Title: Synaptic membrane proteins across four brain regions in male and female mice (1 to 253 of 2025)

Synaptic junction membranes were enriched from the cerebellum, prefrontal cortex, hippocampus and striatum of 6-week-old male and female C57BL/6J mice. The method used sucrose step-gradient ultracentrifugation, and each sample pooled tissue from several animals. Proteins were quantified by label-free data-independent mass spectrometry. The cerebellum develops from the hindbrain, while the other three regions come from the forebrain.

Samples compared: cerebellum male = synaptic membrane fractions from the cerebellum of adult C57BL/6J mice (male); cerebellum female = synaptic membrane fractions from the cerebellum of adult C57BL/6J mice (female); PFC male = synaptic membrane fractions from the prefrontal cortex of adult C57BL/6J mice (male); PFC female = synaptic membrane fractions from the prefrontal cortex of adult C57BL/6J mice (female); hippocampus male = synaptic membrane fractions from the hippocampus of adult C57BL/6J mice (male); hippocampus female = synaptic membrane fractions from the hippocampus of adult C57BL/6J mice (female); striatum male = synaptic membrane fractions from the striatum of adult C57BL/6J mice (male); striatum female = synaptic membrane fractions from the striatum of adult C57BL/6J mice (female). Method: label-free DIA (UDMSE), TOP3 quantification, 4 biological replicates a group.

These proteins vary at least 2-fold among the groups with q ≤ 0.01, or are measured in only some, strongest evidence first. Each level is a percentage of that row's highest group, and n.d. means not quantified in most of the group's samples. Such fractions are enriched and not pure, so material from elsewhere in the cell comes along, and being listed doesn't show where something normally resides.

Gene name	Accession	Protein	cerebellum male	cerebellum female	PFC male	PFC female	hippocampus male	hippocampus female	striatum male	striatum female
Ca8	P28651	Carbonic anhydrase-related protein	100	98	2	2	3	2	<1	<1
Synpo	Q8CC35	Synaptopodin	2	3	100	100	84	72	82	80
Slc1a6	O35544	Excitatory amino acid transporter 4	100	96	1	2	1	1	2	2
Calb2	Q08331	Calretinin	100	80	4	6	5	5	2	2
Pvalb	P32848	Parvalbumin alpha	100	86	6	5	3	3	4	5
Calb1	P12658	Calbindin	100	82	9	9	12	13	3	4
Pde10a	Q8CA95	cAMP and cAMP-inhibited cGMP 3',5'-cyclic phosphodiesterase 10A	2	2	4	4	4	2	100	98
Ngef	Q8CHT1	Ephexin-1	4	4	56	47	29	28	100	93
Piezo1	E2JF22	Piezo-type mechanosensitive ion channel component 1	100	99	78	91	57	63	n.d.	1
Rab3b	Q9CZT8	Ras-related protein Rab-3B	6	4	96	78	59	48	77	100
H1-1	P43275	Histone H1.1	92	100	3	6	5	6	2	2
Stx1a	O35526	Syntaxin-1A	5	6	100	100	68	73	81	79
Fbxo2	Q80UW2	F-box only protein 2	52	74	42	58	84	100	3	3
Syngap1	F6SEU4	Ras/Rap GTPase-activating protein SynGAP	10	8	91	91	98	100	70	68
Elfn2	Q68FM6	Protein phosphatase 1 regulatory subunit 29	7	4	69	57	89	100	56	55
Ak5	Q920P5	Adenylate kinase isoenzyme 5	5	6	60	46	100	85	20	22
Anp32a	O35381	Acidic leucine-rich nuclear phosphoprotein 32 family member A	92	100	14	13	15	21	3	2
Tceal5	Q8CCT4	Transcription elongation factor A protein-like 5	97	100	37	45	43	43	5	4
Rimbp2	Q80U40	RIMS-binding protein 2	6	7	100	68	86	74	24	19
Akap5	D3YVF0	A-kinase anchor protein 5	6	7	70	70	100	82	92	93
Cttn	Q60598	Src substrate cortactin	100	94	21	24	41	39	7	5
Arhgef2	Q60875	Rho guanine nucleotide exchange factor 2	8	8	74	77	100	97	78	81
Lingo1	Q9D1T0	Leucine-rich repeat and immunoglobulin-like domain-containing nogo receptor-interacting protein 1	7	8	99	99	94	100	77	78
Atp2a3	Q64518	Sarcoplasmic/endoplasmic reticulum calcium ATPase 3	98	100	10	8	8	8	8	8
Ccar1	Q8CH18	Cell division cycle and apoptosis regulator protein 1	20	13	3	2	74	100	1	2
Dgkb	Q6NS52	Diacylglycerol kinase beta	5	6	26	21	25	19	100	100
Kcnc3	Q63959	Voltage-gated potassium channel KCNC3	100	89	9	9	8	8	8	7
Ankrd63	A2ARS0	Ankyrin repeat domain-containing protein 63	7	6	14	13	8	9	100	96
Sod1	P08228	Superoxide dismutase [Cu-Zn]	100	94	77	78	95	90	6	8
Icmt	Q9EQK7	Protein-S-isoprenylcysteine O-methyltransferase	100	88	4	3	n.d.	n.d.	3	4
Cdc42ep4	Q9JM96	Cdc42 effector protein 4	100	95	11	9	15	15	7	7
Cpne6	Q9Z140	Copine-6	5	4	26	27	100	95	21	17
Hpca	P84075	Neuron-specific calcium-binding protein hippocalcin	7	8	34	37	100	97	70	66
Ehd2	Q8BH64	EH domain-containing protein 2	4	4	84	78	100	93	70	71
Ly6h	Q9WUC3	Lymphocyte antigen 6H	8	7	50	65	100	97	65	70
Gng4	P50153	Guanine nucleotide-binding protein G(I)/G(S)/G(O) subunit gamma-4	7	5	50	60	40	32	97	100
Bcs1l	Q9CZP5	Mitochondrial chaperone BCS1	5	4	16	14	3	3	100	99
Pde2a	Q922S4	cGMP-dependent 3',5'-cyclic phosphodiesterase	11	11	80	77	85	75	99	100
Grm1	P97772	Metabotropic glutamate receptor 1	100	84	11	10	12	13	18	18
Prkcsh	O08795	Glucosidase 2 subunit beta	91	100	69	74	77	79	8	8
Ide	Q9JHR7	Insulin-degrading enzyme	5	5	65	69	64	61	84	100
Tanc2	A2A690	Protein TANC2	6	7	100	91	83	84	64	70
Septin9	Q80UG5	Septin-9	8	10	63	71	91	100	53	50
Sh3gl1	Q62419	Endophilin-A2	78	100	23	23	40	44	7	5
Grid2ip	Q0QWG9	Delphilin	100	98	3	n.d.	5	n.d.	2	n.d.
Dlgap2	Q8BJ42	Disks large-associated protein 2	8	8	100	92	83	84	47	49
Anks1b	Q8BIZ1	Ankyrin repeat and sterile alpha motif domain-containing protein 1B	10	9	80	75	92	100	64	62
Tnc	Q80YX1	Tenascin	93	100	9	13	27	31	8	10
Atp5f1d	Q9D3D9	ATP synthase F(1) complex subunit delta, mitochondrial	77	62	82	68	100	93	7	7
Vim	P20152	Vimentin	100	90	17	21	23	23	8	8
Dbn1	Q9QXS6	Drebrin	53	56	64	52	100	81	8	8
Tmem266	Q8BZB3	Transmembrane protein 266	100	82	10	9	n.d.	11	7	6
Stk24	Q99KH8	Serine/threonine-protein kinase 24	79	100	6	7	15	n.d.	10	10
Grin2b	Q01097	Glutamate receptor ionotropic, NMDA 2B	10	10	91	98	91	100	48	52
Adcy5	P84309	Adenylate cyclase type 5	9	6	16	16	20	18	100	99
Homer3	Q99JP6	Homer protein homolog 3	99	100	10	11	7	7	12	11
Ncl	P09405	Nucleolin	70	100	15	18	22	24	7	9
Arhgap33	Q80YF9	Rho GTPase-activating protein 33	8	7	97	100	79	79	84	98
Cdh11	P55288	Cadherin-11	9	10	51	54	83	100	52	45
Clmn	Q8C5W0	Calmin	94	100	13	13	37	33	8	8
Vat1l	Q80TB8	Synaptic vesicle membrane protein VAT-1 homolog-like	100	60	10	12	9	6	77	70
Grin2a	P35436	Glutamate receptor ionotropic, NMDA 2A	10	9	84	84	94	100	29	27
Septin4	P28661	Septin-4	100	80	12	12	12	14	10	8
Cyld	Q80TQ2	Ubiquitin carboxyl-terminal hydrolase CYLD	10	11	52	50	52	51	100	95
Grm7	Q68ED2	Metabotropic glutamate receptor 7	11	8	68	61	88	100	73	47
Ildr2	B5TVM2	Immunoglobulin-like domain-containing receptor 2	10	7	98	100	90	94	43	40
Snca	O55042	Alpha-synuclein	46	31	57	72	100	92	8	4
Erc2	Q6PH08	ERC protein 2	10	11	79	77	92	100	49	53
Gng7	Q61016	Guanine nucleotide-binding protein G(I)/G(S)/G(O) subunit gamma-7	12	10	31	32	33	29	85	100
Astn1	Q61137	Astrotactin-1	13	13	90	100	88	96	51	50
Trappc14	Q3UTZ3	Trafficking protein particle complex subunit 14	5	10	71	69	100	97	52	57
Clu	Q06890	Clusterin	34	32	68	74	74	100	3	5
Syt2	P46097	Synaptotagmin-2	100	97	10	10	11	13	12	14
Shisa6	Q3UH99	Protein shisa-6	85	90	10	9	73	100	9	8
Akap12	Q9WTQ5	A-kinase anchor protein 12	100	68	12	14	18	18	8	8
Epha4	Q03137	Ephrin type-A receptor 4	12	9	47	51	92	100	26	25
Cltb	Q6IRU5	Clathrin light chain B	100	79	58	63	77	61	8	9
Tmem163	Q8C996	Transmembrane protein 163	97	100	70	66	55	60	8	7
Cacna2d3	Q9Z1L5	Voltage-dependent calcium channel subunit alpha-2/delta-3	14	12	52	50	64	64	97	100
Sorbs2	Q3UTJ2	Sorbin and SH3 domain-containing protein 2	8	9	94	100	63	61	40	39
Sipa1l1	Q8C0T5	Signal-induced proliferation-associated 1-like protein 1	9	10	77	100	79	82	50	54
Rcn2	Q8BP92	Reticulocalbin-2	81	98	92	84	100	95	6	7
Actn2	Q9JI91	Alpha-actinin-2	11	12	89	87	61	48	100	96
Camk2a	P11798	Calcium/calmodulin-dependent protein kinase type II subunit alpha	15	14	87	93	100	99	68	66
Lars1	Q8BMJ2	Leucine--tRNA ligase, cytoplasmic	62	77	47	47	89	100	9	10
Pitpnm2	Q6ZPQ6	Membrane-associated phosphatidylinositol transfer protein 2	10	12	53	54	52	50	91	100
Kcnb1	Q03717	Potassium voltage-gated channel subfamily B member 1	6	12	67	61	46	57	98	100
Grm4	Q68EF4	Metabotropic glutamate receptor 4	97	100	22	18	13	13	17	17
Gda	Q9R111	Guanine deaminase	14	9	100	97	68	62	68	66
S100b	P50114	Protein S100-B	100	75	17	27	29	17	3	4
Cyp46a1	Q9WVK8	Cholesterol 24-hydroxylase	16	15	100	95	89	90	87	80
Dner	Q8JZM4	Delta and Notch-like epidermal growth factor-related receptor	92	100	16	18	17	22	9	10
Ctnna3	Q65CL1	Catenin alpha-3	100	92	5	5	6	6	4	4
Robo2	Q7TPD3	Roundabout homolog 2	12	9	60	84	89	100	66	75
Cbln3	Q9JHG0	Cerebellin-3	100	72	5	5	10	16	n.d.	n.d.
Shisa9	Q9CZN4	Protein shisa-9	10	8	86	85	95	100	67	71
Agap2	Q3UHD9	Arf-GAP with GTPase, ANK repeat and PH domain-containing protein 2	16	13	86	86	100	94	97	87
Cacnb3	P54285	Voltage-dependent L-type calcium channel subunit beta-3	12	10	85	100	87	86	25	30
Dock6	Q8VDR9	Dedicator of cytokinesis protein 6	100	69	4	3	n.d.	n.d.	n.d.	n.d.
Ddah2	Q99LD8	Putative hydrolase DDAH2	100	78	11	10	20	19	9	6
Asph	Q8BSY0	Aspartyl/asparaginyl beta-hydroxylase	87	100	14	20	14	14	8	11
Dctn2	Q99KJ8	Dynactin subunit 2	83	100	50	51	59	55	16	8
Rgs9	O54828	Regulator of G-protein signaling 9	15	15	6	5	8	12	100	91
Pacsin2	Q9WVE8	Protein kinase C and casein kinase substrate in neurons protein 2	76	100	30	43	59	68	10	11
Slc20a2	Q80UP8	Sodium-dependent phosphate transporter 2	100	96	13	14	15	18	20	16
Rbm8a	Q9CWZ3	RNA-binding protein 8A	65	100	24	48	21	23	6	8
Grm5	Q3UVX5	Metabotropic glutamate receptor 5	13	15	60	73	97	93	100	99
Scrn1	Q9CZC8	Secernin-1	100	100	53	61	68	66	12	13
Helz	Q6DFV5	Probable helicase with zinc finger domain	12	7	9	13	4	3	100	92
Gng3	P63216	Guanine nucleotide-binding protein G(I)/G(S)/G(O) subunit gamma-3	51	42	53	70	19	10	97	100
Nptxr	Q99J85	Neuronal pentraxin receptor	18	15	90	91	100	82	30	27
Hdgf	P51859	Hepatoma-derived growth factor	82	100	6	6	6	5	n.d.	n.d.
Icam5	Q60625	Intercellular adhesion molecule 5	10	10	60	66	92	100	33	34
Camkv	Q3UHL1	CaM kinase-like vesicle-associated protein	14	18	84	81	85	86	100	91
Nsfl1c	Q9CZ44	NSFL1 cofactor p47	100	89	68	73	73	72	11	10
Pfn1	P62962	Profilin-1	30	18	7	7	6	7	100	81
Ptk2b	Q9QVP9	Protein-tyrosine kinase 2-beta	13	8	49	53	83	100	37	38
Bin1	O08539	Myc box-dependent-interacting protein 1	93	100	64	77	88	100	19	17
Aldh1a1	P24549	Aldehyde dehydrogenase 1A1	68	32	8	6	n.d.	n.d.	100	81
Homer1	Q9Z2Y3	Homer protein homolog 1	14	22	100	96	93	84	42	40
Mpp3	O88910	MAGUK p55 subfamily member 3	90	100	14	26	29	30	6	5
Kcnip4	Q6PHZ8	Kv channel-interacting protein 4	100	92	34	28	50	58	11	10
Gfra2	O08842	GDNF family receptor alpha-2	11	14	71	82	62	62	98	100
Ptpn5	P54830	Tyrosine-protein phosphatase non-receptor type 5	10	11	31	31	44	38	99	100
Set	Q9EQU5	Protein SET	74	87	54	95	100	83	10	12
Ndufs4	Q9CXZ1	NADH dehydrogenase [ubiquinone] iron-sulfur protein 4, mitochondrial	10	9	11	14	5	3	100	89
Mpp1	P70290	55 kDa erythrocyte membrane protein	93	100	45	36	67	64	13	11
Rbm3	O89086	RNA-binding protein 3	85	100	20	19	21	19	10	6
Th	P24529	Tyrosine 3-monooxygenase	9	8	33	26	28	29	100	84
Tjp2	Q9Z0U1	Tight junction protein 2	95	100	25	28	36	37	13	12
Olfm2	Q8BM13	Noelin-2	10	11	98	100	58	53	58	46
Gpsm1	Q6IR34	G-protein-signaling modulator 1	100	96	34	37	40	44	15	12
Grm3	Q9QYS2	Metabotropic glutamate receptor 3	19	18	91	100	83	88	77	76
Ndufb9	Q9CQJ8	NADH dehydrogenase [ubiquinone] 1 beta subcomplex subunit 9	19	16	29	35	7	6	100	96
Sephs1	Q8BH69	Selenide, water dikinase 1	79	100	20	23	n.d.	n.d.	9	7
Slirp	Q9D8T7	SRA stem-loop-interacting RNA-binding protein, mitochondrial	12	12	41	34	33	24	90	100
Ermn	Q5EBJ4	Ermin	100	98	27	28	64	59	12	11
Ndufa12	Q7TMF3	NADH dehydrogenase [ubiquinone] 1 alpha subcomplex subunit 12	10	11	19	19	4	4	99	100
Lrrc7	Q80TE7	Leucine-rich repeat-containing protein 7	16	14	97	91	96	100	55	57
Wasf3	Q8VHI6	Actin-binding protein WASF3	100	84	49	54	60	74	9	9
Col6a4	A2AX52	Collagen alpha-4(VI) chain	97	100	12	16	11	13	11	6
Adgrl1	Q80TR1	Adhesion G protein-coupled receptor L1	16	18	86	82	91	100	47	55
Gabra4	Q9D6F4	Gamma-aminobutyric acid receptor subunit alpha-4	10	15	71	94	64	100	84	83
Mia2	Q91ZV0	Melanoma inhibitory activity protein 2	21	25	89	100	46	41	7	9
Adgrb2	Q8CGM1	Adhesion G protein-coupled receptor B2	8	10	79	88	90	100	51	47
Uqcrh	P99028	Cytochrome b-c1 complex subunit 6, mitochondrial	69	63	64	95	100	100	11	12
Srr	Q9QZX7	Serine racemase	13	16	75	68	78	71	100	91
Rbm39	Q8VH51	RNA-binding protein 39	72	100	26	28	29	32	9	11
Ttc3	O88196	E3 ubiquitin-protein ligase TTC3	11	15	12	9	18	20	86	100
Plxna2	P70207	Plexin-A2	16	15	93	100	77	84	65	65
Dmtn	Q9WV69	Dematin	16	15	62	56	94	100	51	52
Fhl2	O70433	Four and a half LIM domains protein 2	70	67	82	88	82	100	14	13
Plekhd1	B2RPU2	Pleckstrin homology domain-containing family D member 1	96	100	8	n.d.	n.d.	n.d.	4	n.d.
Adgrb1	Q3UHD1	Adhesion G protein-coupled receptor B1	14	13	93	73	88	100	65	59
Actn1	Q7TPR4	Alpha-actinin-1	18	18	96	100	82	76	77	74
Lyn	P25911	Tyrosine-protein kinase Lyn	100	93	12	16	12	14	11	12
Cpox	P36552	Oxygen-dependent coproporphyrinogen-III oxidase, mitochondrial	9	8	50	51	87	100	48	55
Ass1	P16460	Argininosuccinate synthase	9	8	18	17	23	20	100	94
Llgl1	Q80Y17	Lethal(2) giant larvae protein homolog 1	27	33	25	20	18	19	100	93
Adgra1	Q8C4G9	Adhesion G protein-coupled receptor A1	4	n.d.	65	59	80	100	34	31
Pcsk1n	Q9QXV0	ProSAAS	54	53	50	45	100	87	8	15
Zfp292	Q9Z2U2	Zinc finger protein 292	9	7	8	8	93	100	n.d.	n.d.
Hbb-b1	P02088	Hemoglobin subunit beta-1	100	98	40	37	7	8	76	75
Rgs20	Q9QZB1	Regulator of G-protein signaling 20	15	8	26	36	26	27	98	100
Adgrb3	Q80ZF8	Adhesion G protein-coupled receptor B3	14	13	89	79	93	100	51	48
Trim2	Q9ESN6	Tripartite motif-containing protein 2	79	100	44	51	52	57	17	15
Phf24	Q80TL4	PHD finger protein 24	19	19	83	80	66	60	100	99
Ppp1r9b	Q6R891	Neurabin-2	51	57	59	64	100	96	15	15
Cacna1b	O55017	Voltage-dependent N-type calcium channel subunit alpha-1B	17	14	82	94	88	100	65	66
Gnal	Q8CGK7	Guanine nucleotide-binding protein G(olf) subunit alpha	16	18	30	28	24	17	100	95
Stam	P70297	Signal transducing adapter molecule 1	82	90	55	62	60	100	13	11
Txnl1	Q8CDN6	Thioredoxin-like protein 1	97	100	64	78	96	98	19	13
Sparcl1	P70663	SPARC-like protein 1	100	98	54	47	59	52	12	14
Erc1	Q99MI1	ELKS/Rab6-interacting/CAST family member 1	88	100	31	28	30	34	15	15
Psd	Q5DTT2	PH and SEC7 domain-containing protein 1	9	6	75	94	100	36	40	49
Metap2	O08663	Methionine aminopeptidase 2	47	69	10	7	8	11	72	100
Slc25a51	Q5HZI9	Mitochondrial nicotinamide adenine dinucleotide transporter SLC25A51	14	11	51	40	22	23	96	100
Itm2c	Q91VK4	Integral membrane protein 2C	13	11	20	24	10	9	58	100
Slc6a5	Q761V0	Sodium- and chloride-dependent glycine transporter 2	100	89	24	17	23	23	9	7
Ank1	Q02357	Ankyrin-1	97	100	21	21	22	21	21	21
Nherf1	P70441	Na(+)/H(+) exchange regulatory cofactor NHE-RF1	100	95	60	70	72	70	16	16
Cpne9	Q1RLL3	Copine-9	100	74	9	7	n.d.	n.d.	7	6
H1-4	P43274	Histone H1.4	90	100	3	20	11	7	n.d.	n.d.
Crym	O54983	Ketimine reductase mu-crystallin	14	17	37	36	62	74	93	100
Rnh1	Q91VI7	Ribonuclease inhibitor	100	95	26	29	26	32	14	16
Itpr1	P11881	Inositol 1,4,5-trisphosphate-gated calcium channel ITPR1	92	100	22	26	23	27	22	23
Unc13c	Q8K0T7	Protein unc-13 homolog C	91	100	22	22	13	11	14	15
Enah	Q03173	Protein enabled homolog	60	57	63	52	100	92	19	15
Ccdc88b	Q4QRL3	Coiled-coil domain-containing protein 88B	16	19	26	32	10	7	97	100
Cnbp	P53996	CCHC-type zinc finger nucleic acid binding protein	97	100	56	54	79	88	12	12
Olfm1	O88998	Noelin	21	20	97	87	100	92	38	40
Ahi1	Q8K3E5	Jouberin	41	53	14	12	56	71	85	100
Rap2b	P61226	Ras-related protein Rap-2b	20	20	93	95	100	95	85	87
Sphkap	Q6NSW3	A-kinase anchor protein SPHKAP	76	74	100	98	83	71	12	15
Ndel1	Q9ERR1	Nuclear distribution protein nudE-like 1	35	41	73	75	67	100	13	11
Pkn1	P70268	Serine/threonine-protein kinase N1	100	78	64	49	78	100	11	13
Hpcal4	Q8BGZ1	Hippocalcin-like protein 4	14	14	98	100	72	69	84	84
Srgap1	Q91Z69	SLIT-ROBO Rho GTPase-activating protein 1	89	100	24	25	16	18	18	13
Kctd16	Q5DTY9	BTB/POZ domain-containing protein KCTD16	15	14	93	100	83	81	90	91
Il1rapl1	P59823	Interleukin-1 receptor accessory protein-like 1	13	14	100	67	67	75	43	37
Kiaa1549	Q68FD9	UPF0606 protein KIAA1549	18	18	95	100	86	83	63	71
Rbmxl1	Q91VM5	RNA binding motif protein, X-linked-like-1	88	100	27	25	34	27	9	14
Ninl	Q6ZQ12	Ninein-like protein	29	31	100	67	66	81	3	3
Cox7a2	P48771	Cytochrome c oxidase subunit 7A2, mitochondrial	27	13	44	32	6	2	99	100
Plppr4	Q7TME0	Phospholipid phosphatase-related protein type 4	18	17	59	71	93	100	59	58
Pakap	O54931	PALM2-AKAP2 fusion protein	95	100	39	44	72	63	11	n.d.
Cit	P49025	Citron Rho-interacting kinase	16	13	100	90	79	76	61	65
Glyr1	Q922P9	Cytokine-like nuclear factor N-PAC	83	100	14	18	19	21	17	8
Cplx2	P84086	Complexin-2	100	92	51	64	53	49	11	10
Cnrip1	Q5M8N0	CB1 cannabinoid receptor-interacting protein 1	15	11	23	24	27	23	100	91
Dlg4	Q62108	Disks large homolog 4	24	22	100	79	89	93	72	77
Cox5a	P12787	Cytochrome c oxidase subunit 5A, mitochondrial	68	80	86	98	100	90	20	20
Camk4	P08414	Calcium/calmodulin-dependent protein kinase type IV	100	81	30	23	24	16	72	82
Smchd1	Q6P5D8	Structural maintenance of chromosomes flexible hinge domain-containing protein 1	47	76	17	20	86	100	13	15
Armc10	Q9D0L7	Armadillo repeat-containing protein 10	19	24	100	94	75	75	73	82
Dlg3	P70175	Disks large homolog 3	22	23	80	80	96	100	51	47
S100a1	P56565	Protein S100-A1	100	86	56	63	58	41	14	13
Lzts3	A2AHG0	Leucine zipper putative tumor suppressor 3	18	20	88	77	100	99	19	25
Plppr2	Q8VCY8	Phospholipid phosphatase-related protein type 2	62	93	100	99	91	71	12	14
Cfap54	Q8C6S9	Cilia- and flagella-associated protein 54	5	5	6	12	n.d.	n.d.	100	99
Eif5a	P63242	Eukaryotic translation initiation factor 5A-1	100	96	45	50	37	38	10	9
Cep76	Q0VEJ0	Centrosomal protein of 76 kDa	99	100	n.d.	n.d.	6	n.d.	n.d.	n.d.
Ptpn2	Q06180	Tyrosine-protein phosphatase non-receptor type 2	91	100	24	26	n.d.	n.d.	15	13
Hnrnpc	Q9Z204	Heterogeneous nuclear ribonucleoproteins C1/C2	81	100	10	12	9	6	12	16
Ddx39b	Q9Z1N5	Spliceosome RNA helicase Ddx39b	70	100	19	27	14	13	16	23
Gcsh	Q91WK5	Glycine cleavage system H protein, mitochondrial	60	81	82	74	100	85	13	12
Mast3	Q3U214	Microtubule-associated serine/threonine-protein kinase 3	n.d.	5	93	100	93	100	95	96
Marchf5	Q3KNM2	E3 ubiquitin-protein ligase MARCHF5	19	17	53	56	35	33	92	100
Hmgb1	P63158	High mobility group protein B1	100	100	12	7	n.d.	n.d.	10	9
Clic1	Q9Z1Q5	Chloride intracellular channel protein 1	100	79	29	26	17	16	25	17
Xkr7	Q5GH64	XK-related protein 7	100	82	13	10	n.d.	n.d.	15	18
Luc7l2	Q7TNC4	Putative RNA-binding protein Luc7-like 2	83	100	28	31	16	24	15	15
Grid2	Q61625	Glutamate receptor ionotropic, delta-2	100	88	20	19	19	17	33	33
Arhgap39	P59281	Rho GTPase-activating protein 39	15	15	72	69	93	100	39	37
H1-5	P43276	Histone H1.5	83	100	5	7	11	13	11	10
Pak5	Q8C015	Serine/threonine-protein kinase PAK 5	15	12	100	87	81	80	51	46
Cbx3	P23198	Chromobox protein homolog 3	78	100	n.d.	27	6	6	n.d.	n.d.
Arhgap26	Q6ZQ82	Rho GTPase-activating protein 26	98	100	22	25	28	32	27	28
Me3	Q8BMF3	NADP-dependent malic enzyme, mitochondrial	12	11	52	82	33	21	94	100
Cacna1e	Q61290	Voltage-dependent R-type calcium channel subunit alpha-1E	17	13	63	70	89	100	60	60
Ache	P21836	Acetylcholinesterase	10	n.d.	10	13	n.d.	n.d.	95	100
Epha7	Q61772	Ephrin type-A receptor 7	n.d.	6	43	71	84	100	33	39
Sipa1l3	G3X9J0	Signal-induced proliferation-associated 1-like protein 3	41	45	26	43	88	100	12	17
Slc9a1	Q61165	Sodium/hydrogen exchanger 1	15	15	13	9	16	15	100	96
Nme1	P15532	Nucleoside diphosphate kinase A	37	27	22	21	7	6	100	100
Rab13	Q9DD03	Ras-related protein Rab-13	56	100	13	10	57	63	10	8
Rem2	Q8VEL9	GTP-binding protein REM 2	18	9	10	8	27	n.d.	100	96
Dclk1	Q9JLM8	Serine/threonine-protein kinase DCLK1	24	28	94	100	91	92	81	79
Kiaa1210	E9Q0C6	Acrosomal protein KIAA1210	88	100	n.d.	8	n.d.	n.d.	n.d.	n.d.
Cnn3	Q9DAW9	Calponin-3	100	85	11	10	28	29	n.d.	n.d.
Smarcc2	Q6PDG5	SWI/SNF complex subunit SMARCC2	86	100	23	32	36	36	12	13
Cep162	Q6ZQ06	Centrosomal protein of 162 kDa	5	8	77	54	93	100	26	24
Strn3	Q9ERG2	Striatin-3	100	96	52	37	59	46	14	12

Cerebellar markers peak in the cerebellum, including carbonic anhydrase-related protein Ca8, the Purkinje-cell glutamate transporter EAAT4 (Slc1a6), parvalbumin, calbindin and calretinin. Pde10a, Dgkb and Rheb peak in the striatum, and forebrain synaptic proteins such as synaptopodin, syntaxin-1A and SynGAP are low in the cerebellum. Male and female samples from the same region give very similar profiles, so region dominates over sex.